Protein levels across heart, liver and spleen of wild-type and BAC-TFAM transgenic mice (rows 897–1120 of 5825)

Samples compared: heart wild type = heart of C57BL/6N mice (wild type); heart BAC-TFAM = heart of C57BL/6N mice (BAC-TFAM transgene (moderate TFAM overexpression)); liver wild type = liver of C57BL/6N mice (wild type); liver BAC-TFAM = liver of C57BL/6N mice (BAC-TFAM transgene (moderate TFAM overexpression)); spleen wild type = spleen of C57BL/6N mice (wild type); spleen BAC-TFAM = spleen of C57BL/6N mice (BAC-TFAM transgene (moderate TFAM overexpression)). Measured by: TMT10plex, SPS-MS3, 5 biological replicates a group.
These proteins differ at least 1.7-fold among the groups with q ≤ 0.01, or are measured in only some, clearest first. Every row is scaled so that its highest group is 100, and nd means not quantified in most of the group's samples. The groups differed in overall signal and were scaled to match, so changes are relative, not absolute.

| Symbol | heart wild type | heart BAC-TFAM | liver wild type | liver BAC-TFAM | spleen wild type | spleen BAC-TFAM |
| --- | --- | --- | --- | --- | --- | --- |
| Acss1 | 86 | 100 | nd | nd | 4 | 3 |
| Lactb2 | 10 | 13 | 99 | 100 | 5 | 4 |
| Evl | 5 | 5 | 11 | 12 | 98 | 100 |
| Txn2 | 100 | 88 | 35 | 35 | 5 | 5 |
| Acat2 | nd | nd | 100 | 98 | 4 | 4 |
| Acadsb | 93 | 100 | 43 | 45 | 5 | 6 |
| Septin5 | 92 | 100 | 5 | 5 | 71 | 67 |
| Ahnak2 | 100 | 100 | 9 | 11 | 4 | 4 |
| Cpsf2 | 5 | 3 | 11 | 12 | 95 | 100 |
| Rbm19 | 5 | 5 | 20 | 21 | 93 | 100 |
| Mcur1 | 95 | 100 | 5 | 5 | 7 | 7 |
| Mff | 96 | 100 | 6 | 7 | 20 | 20 |
| Aldh7a1 | 21 | 21 | 100 | 89 | 5 | 6 |
| Etfb | 100 | 93 | 30 | 26 | 3 | 3 |
| Fdx1 | 68 | 58 | 100 | 68 | 3 | 3 |
| Lpin2 | nd | nd | 100 | 92 | 3 | 3 |
| Osbpl1a | 47 | 49 | 85 | 100 | 7 | 7 |
| Wiz | 7 | 7 | 35 | 36 | 96 | 100 |
| Sdhaf1 | 100 | 94 | 25 | 21 | 4 | 4 |
| Pcnt | 80 | 81 | 10 | 10 | 98 | 100 |
| Necap1 | 7 | 7 | 100 | 81 | 22 | 21 |
| Rmdn3 | 4 | 5 | 82 | 100 | 7 | 8 |
| Ndufb10 | 99 | 100 | 7 | 6 | 9 | 10 |
| Dnajc9 | 13 | 13 | 7 | 6 | 100 | 100 |
| Ankfy1 | 6 | 5 | 44 | 52 | 100 | 98 |
| Ndufab1 | 100 | 89 | 20 | 20 | 2 | 2 |
| Prex1 | nd | nd | 3 | 3 | 89 | 100 |
| Rbm6 | 9 | 9 | 17 | 17 | 99 | 100 |
| Evpl | 2 | 2 | 97 | 100 | nd | nd |
| Pdia5 | 5 | 5 | 99 | 100 | 11 | 11 |
| Ngdn | nd | nd | 4 | 3 | 100 | 97 |
| Usf2 | nd | nd | 3 | 2 | 100 | 94 |
| Thy1 | 11 | 11 | 4 | 6 | 88 | 100 |
| Tango2 | 88 | 100 | 14 | 13 | 9 | 8 |
| Adipoq | 90 | 100 | 2 | 3 | 3 | 3 |
| Pno1 | 15 | 18 | 7 | 8 | 100 | 98 |
| Pkm | 100 | 91 | 7 | 8 | 27 | 29 |
| Irf2bp1 | 3 | 4 | 16 | 14 | 93 | 100 |
| S100a10 | 100 | 84 | 5 | 5 | 22 | 28 |
| Rc3h1 | 7 | 5 | 55 | 54 | 100 | 100 |
| Wbp2 | 76 | 83 | 100 | 92 | 4 | 6 |
| Exosc9 | 3 | 3 | 31 | 31 | 96 | 100 |
| Glipr2 | 6 | 5 | 9 | 8 | 94 | 100 |
| Morf4l2 | nd | nd | 3 | 3 | 100 | 98 |
| Rmdn1 | 86 | 100 | 26 | 26 | 5 | 5 |
| Pnpla8 | 84 | 100 | 32 | 34 | 7 | 7 |
| Itgam | 2 | 2 | nd | nd | 100 | 99 |
| Mccc1 | 97 | 100 | 44 | 43 | 9 | 9 |
| H2-DMa | nd | nd | 1 | 1 | 92 | 100 |
| Ngp | <1 | <1 | 11 | 10 | 100 | 71 |
| Pfn2 | 100 | 92 | 5 | 5 | 29 | 32 |
| Chlsn | 64 | 74 | 8 | 7 | 100 | 95 |
| Tsr1 | 8 | 8 | 20 | 18 | 100 | 100 |
| Skt | 100 | 98 | 35 | 32 | 7 | 7 |
| Rai14 | 10 | 11 | 100 | 99 | 85 | 93 |
| Gnpnat1 | 4 | 5 | 89 | 100 | 7 | 8 |
| Col15a1 | 86 | 100 | nd | nd | 3 | 4 |
| Ssu72 | 4 | 3 | 19 | 19 | 81 | 100 |
| Dus3l | 7 | 7 | 89 | 90 | 88 | 100 |
| Dnaja3 | 99 | 100 | 21 | 19 | 8 | 8 |
| Micos10 | 100 | 97 | 4 | 4 | 4 | 4 |
| Niban2 | 95 | 100 | 4 | 5 | 20 | 24 |
| Gas7 | 4 | 4 | nd | nd | 100 | 97 |
| Mcm2 | nd | nd | 2 | 3 | 100 | 89 |
| Talpid3 | 98 | 100 | nd | nd | 3 | 3 |
| Arl6 | 59 | 83 | 4 | 7 | 100 | 97 |
| Acox3 | 7 | 7 | 48 | 45 | 89 | 100 |
| Kyat3 | 62 | 60 | 89 | 100 | 7 | 7 |
| Cep120 | 4 | 5 | nd | nd | 95 | 100 |
| Sin3a | 6 | 8 | 19 | 20 | 95 | 100 |
| Dhodh | 89 | 100 | 19 | 19 | 7 | 7 |
| Sh3pxd2a | 7 | 7 | 12 | 12 | 100 | 99 |
| Vps11 | 43 | 43 | 6 | 5 | 99 | 100 |
| Topors | nd | nd | 100 | 94 | 4 | 5 |
| Decr2 | nd | nd | 78 | 100 | 3 | 3 |
| Ythdf2 | 4 | 5 | 71 | 64 | 100 | 93 |
| Ctbs | 6 | 6 | 59 | 63 | 97 | 100 |
| Pcm1 | 100 | 87 | 5 | 5 | 20 | 19 |
| Naprt | 25 | 23 | 86 | 100 | 9 | 8 |
| Psd3 | 25 | 22 | 96 | 100 | 8 | 9 |
| Myl6b | 97 | 100 | 4 | 4 | 5 | 6 |
| Adgrf5 | 100 | 100 | 45 | 52 | 8 | 8 |
| Hexb | 5 | 6 | 15 | 22 | 92 | 100 |
| Mpi | 100 | 95 | 4 | 6 | 14 | 14 |
| Ppa2 | 91 | 100 | 35 | 33 | 6 | 7 |
| Eif6 | 4 | 4 | 37 | 44 | 100 | 90 |
| Abi3 | 5 | 3 | 14 | 15 | 99 | 100 |
| Asb2 | 89 | 100 | nd | nd | 4 | 4 |
| Kyat1 | 44 | 45 | 83 | 100 | 2 | 2 |
| Parp10 | 5 | 3 | 29 | 39 | 93 | 100 |
| Ehbp1 | 96 | 100 | 39 | 41 | 4 | 6 |
| Macrod1 | 98 | 100 | 20 | 19 | 4 | 4 |
| Praf2 | nd | nd | 2 | 2 | 100 | 85 |
| Zc2hc1a | 3 | 3 | nd | nd | 100 | 96 |
| Nudt8 | 100 | 97 | 22 | 24 | 5 | 6 |
| Slc25a4 | 100 | 88 | 6 | 6 | 7 | 7 |
| Lpin1 | 89 | 100 | 3 | 3 | nd | nd |
| Lamb2 | 100 | 91 | 7 | 8 | 14 | 12 |
| Mpc2 | 79 | 100 | 33 | 37 | 2 | 2 |
| Actc1 | 98 | 100 | 8 | 9 | 14 | 15 |
| Nob1 | 7 | 7 | 49 | 50 | 100 | 97 |
| Cyp51a1 | nd | nd | 93 | 100 | 1 | 1 |
| H2-Eb1 | 3 | 3 | nd | nd | 98 | 100 |
| Unk | nd | nd | 4 | 4 | 94 | 100 |
| Sdhd | 56 | 57 | 92 | 100 | 4 | 5 |
| Dnase2 | 5 | 5 | 16 | 15 | 100 | 96 |
| Dok1 | 5 | 4 | nd | nd | 100 | 94 |
| Tsc1 | 5 | 5 | 95 | 100 | 26 | 24 |
| Rpl29 | 9 | 7 | 100 | 77 | 5 | 4 |
| Il16 | 9 | 9 | 8 | 9 | 93 | 100 |
| Abhd18 | 92 | 100 | 4 | 4 | nd | nd |
| Galns | 6 | 6 | 100 | 93 | 100 | 96 |
| Dlg5 | 4 | 6 | 100 | 95 | 2 | 2 |
| Ivd | 100 | 100 | 48 | 54 | 7 | 7 |
| Fam120c | 92 | 100 | 24 | 23 | 5 | 6 |
| Nfkb1 | 70 | 69 | 9 | 9 | 94 | 100 |
| Asb13 | nd | nd | 90 | 100 | 3 | 3 |
| Pde4dip | 99 | 80 | 100 | 98 | 6 | 6 |
| Exosc2 | 6 | 6 | 22 | 22 | 100 | 95 |
| Ago3 | 98 | 100 | 6 | 6 | 15 | 15 |
| R3hdm1 | 4 | 5 | 100 | 92 | 93 | 91 |
| Jcad | 100 | 99 | 2 | 3 | nd | nd |
| Cdh11 | 4 | 3 | nd | nd | 95 | 100 |
| Nipsnap1 | nd | nd | 100 | 79 | 3 | 3 |
| Isg20l2 | nd | nd | 3 | 3 | 89 | 100 |
| Psmg1 | 4 | 4 | 100 | 98 | 33 | 32 |
| Mga | 6 | 7 | 53 | 55 | 100 | 91 |
| Yipf4 | 5 | 6 | 97 | 97 | 100 | 94 |
| Klc2 | 91 | 100 | 7 | 6 | 82 | 79 |
| Ppp1r10 | 6 | 7 | 71 | 68 | 100 | 98 |
| Rnaseh2b | 7 | 7 | 12 | 12 | 100 | 87 |
| Hcls1 | 6 | 7 | 11 | 15 | 100 | 92 |
| Ptgfrn | 98 | 100 | 7 | 7 | 13 | 10 |
| Atf2 | nd | nd | 4 | 3 | 97 | 100 |
| Tep1 | 100 | 100 | 10 | 6 | 3 | 3 |
| Mphosph8 | 4 | 6 | 26 | 26 | 100 | 97 |
| Yju2 | 8 | 9 | 10 | 11 | 98 | 100 |
| Sdhb | 98 | 100 | 23 | 20 | 7 | 7 |
| Plcl2 | 2 | 4 | 10 | 11 | 100 | 87 |
| Cbs | nd | nd | 89 | 100 | <1 | <1 |
| Ptprk | nd | nd | 94 | 100 | 4 | 4 |
| Rdh14 | 95 | 100 | 9 | 9 | 6 | 7 |
| Fdps | 4 | 4 | 95 | 100 | 3 | 4 |
| Arhgef17 | 98 | 100 | 6 | 7 | 43 | 42 |
| Map7 | 44 | 45 | 100 | 75 | 6 | 5 |
| Exog | 91 | 100 | 9 | 9 | 32 | 34 |
| Hexa | 3 | 4 | 63 | 100 | 87 | 90 |
| Dennd4b | 5 | 5 | nd | nd | 96 | 100 |
| Yes1 | 3 | 3 | 100 | 87 | 20 | 15 |
| Ahsp | 2 | 2 | 5 | 4 | 100 | 76 |
| Rlf | 86 | 100 | 5 | 4 | 5 | 6 |
| Naxe | 40 | 39 | 90 | 100 | 5 | 5 |
| Plce1 | 58 | 100 | 3 | 3 | 2 | 2 |
| Tbc1d10b | 29 | 31 | 5 | 5 | 97 | 100 |
| Rhbdf2 | 19 | 15 | 2 | 2 | 100 | 85 |
| Kgd4 | 96 | 100 | 17 | 15 | 8 | 9 |
| Dpp4 | 3 | 3 | 78 | 100 | 20 | 16 |
| C4bpa | 2 | 1 | 100 | 99 | 5 | 7 |
| Znf521 | 91 | 100 | nd | nd | 1 | <1 |
| Ndufa7 | 100 | 88 | 32 | 26 | 6 | 5 |
| Mrpl1 | 100 | 99 | 45 | 37 | 8 | 10 |
| Pip4k2a | 14 | 13 | 5 | 5 | 100 | 92 |
| Tmem214 | 6 | 5 | 100 | 92 | 19 | 21 |
| Acyp2 | 100 | 99 | nd | nd | 4 | 4 |
| Habp4 | 32 | 17 | 100 | 80 | 2 | 2 |
| Ighv6-3 | 4 | 5 | 4 | 6 | 83 | 100 |
| Sod2 | 94 | 100 | 28 | 31 | 4 | 4 |
| Rfc1 | 7 | 7 | 22 | 22 | 100 | 84 |
| Arhgap9 | nd | nd | 5 | 6 | 93 | 100 |
| Cfap97 | 4 | 3 | 45 | 44 | 100 | 89 |
| Lcat | 32 | 33 | 100 | 98 | 6 | 6 |
| Map3k20 | 60 | 100 | 17 | 16 | 2 | 2 |
| Itgb3 | 5 | 6 | 7 | 7 | 100 | 78 |
| Brd8 | 8 | 8 | 22 | 20 | 100 | 100 |
| Tgfb1i1 | 77 | 63 | 4 | 5 | 100 | 100 |
| Sync | 97 | 100 | nd | nd | 5 | 5 |
| Dnajc1 | 5 | 5 | 100 | 89 | 59 | 55 |
| Tbc1d20 | 5 | 2 | 11 | 10 | 100 | 98 |
| Cbr4 | 100 | 99 | 84 | 84 | 9 | 10 |
| Kpna2 | 6 | 6 | 100 | 84 | 63 | 57 |
| Mrto4 | 8 | 9 | 37 | 40 | 94 | 100 |
| Ezr | 78 | 76 | 7 | 8 | 100 | 98 |
| Cmtr1 | 7 | 7 | 23 | 27 | 92 | 100 |
| Clock | nd | nd | 100 | 85 | 4 | 4 |
| Faf2 | 12 | 10 | 100 | 98 | 54 | 64 |
| Hspb1 | 80 | 100 | 3 | 3 | 9 | 9 |
| Pbrm1 | 9 | 10 | 13 | 12 | 100 | 97 |
| Sik2 | 81 | 69 | 96 | 100 | 5 | 6 |
| Acss3 | <1 | <1 | 100 | 92 | nd | nd |
| Dok2 | nd | nd | 3 | 3 | 100 | 98 |
| Timm13 | 100 | 94 | 79 | 66 | 6 | 6 |
| Tomm7 | 94 | 100 | 3 | 2 | nd | nd |
| Kdm5a | 5 | 5 | nd | nd | 96 | 100 |
| Dnajb4 | 93 | 100 | 30 | 33 | 9 | 9 |
| Uri1 | 8 | 7 | 72 | 73 | 100 | 90 |
| Fkbp10 | 33 | 42 | 4 | 5 | 90 | 100 |
| Pm20d1 | 6 | 7 | 97 | 100 | nd | nd |
| Dnajc17 | 12 | 12 | 7 | 8 | 100 | 91 |
| Acat1 | 98 | 100 | 28 | 32 | 6 | 6 |
| Crebbp | 6 | 6 | 17 | 16 | 99 | 100 |
| Mterf3 | 100 | 89 | 21 | 20 | 4 | 3 |
| Cbr2 | 96 | 100 | nd | nd | 3 | 3 |
| Lin54 | nd | nd | 4 | 4 | 100 | 100 |
| Rab3gap2 | 6 | 6 | 21 | 24 | 99 | 100 |
| Ces1b | 45 | 43 | 100 | 92 | 2 | 2 |
| Utp6 | 11 | 12 | 8 | 8 | 100 | 96 |
| Mki67 | 1 | 2 | nd | nd | 100 | 67 |
| Ndufaf8 | 100 | 75 | 3 | 3 | 9 | 9 |
| Maea | 5 | 5 | 100 | 92 | 30 | 32 |
| Tmem263 | 92 | 100 | 8 | 6 | 21 | 18 |
| Fry | 95 | 100 | nd | nd | 3 | 4 |
| Chchd6 | 95 | 100 | 6 | 7 | 10 | 11 |
| Gstk1 | 76 | 100 | 24 | 26 | 3 | 3 |
| Asah1 | 7 | 8 | 14 | 16 | 92 | 100 |
| Mtrfr | 100 | 70 | 15 | 16 | 3 | 3 |
| Prkcb | nd | nd | 6 | 7 | 96 | 100 |
| Gmds | nd | nd | 3 | 5 | 97 | 100 |
| Abhd12 | 4 | 3 | 99 | 92 | 100 | 98 |
| Papln | 100 | 99 | nd | nd | 6 | 6 |
| Trim24 | 2 | 3 | 41 | 45 | 100 | 93 |
| Stat5a | 5 | 5 | 74 | 71 | 100 | 90 |
| Ndufb4 | 100 | 87 | 10 | 8 | 8 | 7 |
| Cep170 | 34 | 30 | 8 | 8 | 98 | 100 |
| Rif1 | nd | nd | 4 | 4 | 100 | 95 |